Title: Mouse blood plasma proteins in haptoglobin-knockout and C57BL/6 mice before and 5 days after Trypanosoma brucei infection

Haptoglobin is a plasma protein that binds free haemoglobin, and African trypanosomes can take up the haptoglobin–haemoglobin complex through a dedicated receptor (HpHbR) to obtain haem, which they cannot make themselves. In this study, however, trypanosomes still internalised haemoglobin in haptoglobin-knockout mice, showing that haptoglobin is dispensable for this uptake. Plasma was collected from tail-tip blood of haptoglobin-knockout mice on a C57BL/6 background and of control C57BL/6 mice, before infection and 5 days after intraperitoneal infection with bloodstream-form T. b. brucei lacking HpHbR, around the first peak of parasitaemia.

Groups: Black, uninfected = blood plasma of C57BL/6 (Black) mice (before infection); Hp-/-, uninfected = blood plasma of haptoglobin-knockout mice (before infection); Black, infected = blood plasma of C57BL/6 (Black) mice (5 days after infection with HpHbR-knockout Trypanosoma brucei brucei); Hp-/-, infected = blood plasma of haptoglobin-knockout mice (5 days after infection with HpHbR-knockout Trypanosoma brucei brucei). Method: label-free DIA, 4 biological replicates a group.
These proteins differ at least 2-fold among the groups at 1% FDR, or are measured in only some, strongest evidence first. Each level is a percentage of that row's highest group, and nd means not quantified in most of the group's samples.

Gene	Black, uninfected	Hp-/-, uninfected	Black, infected	Hp-/-, infected
Hp	<1	nd	100	nd
Saa1	<1	<1	100	99
Orm2	<1	<1	82	100
Saa2	<1	<1	100	79
Prg4	3	4	100	87
Cd14	3	6	81	100
Ifi30	4	7	100	99
Lcn2	3	4	100	87
Fah	4	4	100	86
Ppbp	100	88	7	4
Adh1	6	5	100	88
Ctsc	3	10	100	100
Asl	nd	2	100	93
Rbp4	100	61	8	9
Apcs	9	8	88	100
Gnmt	nd	3	100	86
Got1	6	7	100	76
Lbp	12	13	100	91
Aldob	9	8	89	100
Mdh1	11	11	100	87
Mup10	71	100	8	11
Ttr	100	61	14	13
Fgl1	6	12	99	100
Fcn1	100	64	13	11
Igfals	100	98	15	14
Colec10	100	95	6	8
Serpina1e	6	100	12	39
Grn	13	12	65	100
Kif5b	nd	100	22	2
Ctsd	13	17	100	94
Sord	15	9	92	100
Ilk	100	30	6	3
Ldhb	6	4	100	71
Aldh1a1	17	10	100	91
Selenbp1	18	17	98	100
Pgm1	7	14	100	84
Mup3	52	100	9	16
Tpm4	100	50	10	9
Lgals1	11	36	98	100
Orm1	14	10	52	100
Gstm1	12	18	100	89
Lgmn	4	nd	100	47
Reg3g	100	66	10	8
Ahcy	15	16	93	100
Mmp2	82	100	14	17
Ctrl	17	6	40	100
Gstm2	11	34	100	84
F13a1	100	67	15	14
Mgam	100	49	14	13
Ctse	100	47	17	6
Psap	14	16	100	99
Albfm1	91	100	18	21
Isg15	17	9	100	42
Nme1	11	22	80	100
Thbs1	100	87	14	16
Col3a1	46	100	13	23
Nid1	11	19	81	100
Nampt	nd	7	100	89
Il18bp	17	12	100	86
Tln1	100	52	11	8
Phpt1	7	22	100	67
Pcbp2	100	17	11	16
Pf4	100	93	17	16
Fasn	12	18	88	100
Lifr	63	100	18	19
Ppa1	17	31	88	100
Rnase4	17	16	27	100
Spr	11	23	100	84
Chit1	100	96	9	17
Adipoq	100	37	25	18
Gclc	22	16	100	80
Lpl	21	10	68	100
Mpo	11	12	100	63
Myh9	100	62	13	12
Serpina1d	100	57	22	21
Bpgm	30	14	100	97
F13b	100	65	20	18
Dhrs11	22	16	100	87
Dnase1	nd	12	100	97
Serpina3n	31	23	98	100
Akr1b1	22	36	100	85
Gpi	24	31	100	91
Wars1	13	14	100	91
Vasn	100	80	16	31
Klkb1	100	69	22	23
Hsp90ab1	13	29	100	89
Ctrb1	12	11	26	100
Psme1	23	22	100	86
Htra1	13	17	69	100
Hsp90aa1	16	18	100	97
Ces1c	100	60	24	23
Flna	100	51	16	12
Cst6	55	100	18	21
Gsn	100	62	24	24
Apoc3	100	57	21	26
Blvrb	36	16	100	90
Pygm	15	15	100	94
Sec14l2	13	18	91	100
Serpinf1	100	98	26	31
H2-Q4	27	25	100	99
Ctss	20	18	87	100
Ca1	28	17	100	99
Tpi1	16	30	88	100
Myl6	100	74	17	16
Serpina6	100	69	22	25
Igfbp3	86	100	23	30
Gapdh	24	30	89	100
Idh1	20	37	100	87
Spp2	100	98	23	30
Ghr	63	100	29	17
Fth1	16	100	59	50
Sod1	31	24	100	90
Ca2	41	18	100	80
Gstp1	27	36	100	90
Afm	100	78	28	28
Anxa5	98	100	36	20
Glo1	30	24	100	86
Fn1	100	80	28	25
Alb	100	71	29	30
Pnp2	29	22	100	100
Gpld1	100	71	26	27
Gp1ba	100	40	23	21
Serpina1a	100	75	28	29
Pnp	35	22	100	99
Tfpi	100	86	23	34
Serpina1b	100	65	30	29
Serpina7	26	38	100	86
Ighv7-1	100	58	19	31
Apeh	22	27	100	89
Fetub	100	73	29	32
Hba	42	19	83	100
Apof	23	25	58	100
Igkv4-63	100	84	52	20
Psmb10	45	23	100	87
Hgfac	100	94	30	35
Cfhr4	100	60	24	24
Aldh1a7	20	23	77	100
Itgb3	100	21	nd	nd
Islr	91	100	21	24
Ftl1	20	100	64	53
Prdx6	30	29	100	85
Mug1	100	79	27	30
Loxl1	66	100	23	35
Nucb1	41	22	100	95
Cat	42	22	99	100
Cpn2	100	71	31	28
Vcam1	27	26	90	100
Adsl	26	27	100	97
Ldha	32	33	98	100
Psmd5	24	30	100	93
Selenop	100	76	29	34
Masp1	100	86	30	31
Apoh	100	72	33	31
Hpx	34	34	95	100
Icam1	26	28	93	100
Il1rap	100	66	28	29
Fap	100	90	24	30
Hbb-bs	51	25	100	98
Cpn1	100	68	30	32
Ecm1	100	78	31	35
Serpinc1	100	65	30	36
Psme2	27	25	100	90
Masp2	100	76	28	30
P18528	100	49	27	27
Ppic	76	100	29	26
Pebp1	29	38	100	89
Pgp	31	29	91	100
Clec11a	97	100	29	49
Aldoa	30	29	84	100
Mbl2	100	85	29	31
Lum	77	100	35	35
Ncam1	100	59	30	28
Ahsg	100	89	34	37
Txn	31	42	100	89
Man2b1	100	72	29	29
Agt	100	70	31	31
Gpx1	37	32	100	99
C3	100	78	34	37
Nme2	31	48	91	100
Lcp1	36	54	100	89
Lims1	100	28	nd	nd
Tgtp2/Tgtp1	nd	nd	22	100
Cbr1	38	31	100	80
F12	100	68	32	44
Pi16	93	100	34	38
Ces1b	100	58	33	37
Plg	100	70	37	36
Serpina3k	100	71	37	35
Cfd	100	91	36	48
Serpinf2	100	73	39	37
AI182371	100	86	40	37
Hspa4	44	39	100	99
F10	100	78	38	39
Eef1a2	nd	nd	100	49
Treml1	100	30	nd	nd
Spon1	nd	34	67	100
Dnase1l3	nd	nd	33	100
Iigp1	nd	nd	100	59
Saa3	nd	nd	37	100
Ddt	nd	nd	65	100
Fabp1	nd	nd	46	100
Gpd1	nd	nd	100	60
Smoc1	nd	nd	55	100
H2-Q8	nd	nd	100	61
Aldh1l1	nd	nd	72	100
Fbp1	nd	nd	77	100
Uroc1	nd	nd	75	100
Ang	nd	nd	78	100
Cxcl10	nd	nd	73	100
Tkfc	nd	nd	100	84
Hpd	nd	nd	83	100
Gsta3	nd	nd	100	81
Cth	nd	nd	100	83
Bhmt	nd	nd	100	89
Hgd	nd	nd	94	100
Gbp2	nd	nd	100	97
Acat3	nd	nd	100	100

Haptoglobin is measured only in control mice and rises sharply with infection, alongside classic acute-phase proteins such as serum amyloid A-1 and A-2, alpha-1-acid glycoprotein, lipopolysaccharide-binding protein and lipocalin-2, in both genotypes. Infected plasma also carries liver enzymes such as fumarylacetoacetase, argininosuccinate lyase, glycine N-methyltransferase and aldolase B, which points to leakage from hepatocytes during infection rather than secretion. Alpha-1-antitrypsin 1-5 is highest in uninfected knockout mice; because the knockout line was derived separately, such baseline differences may partly reflect genetic background rather than haptoglobin loss.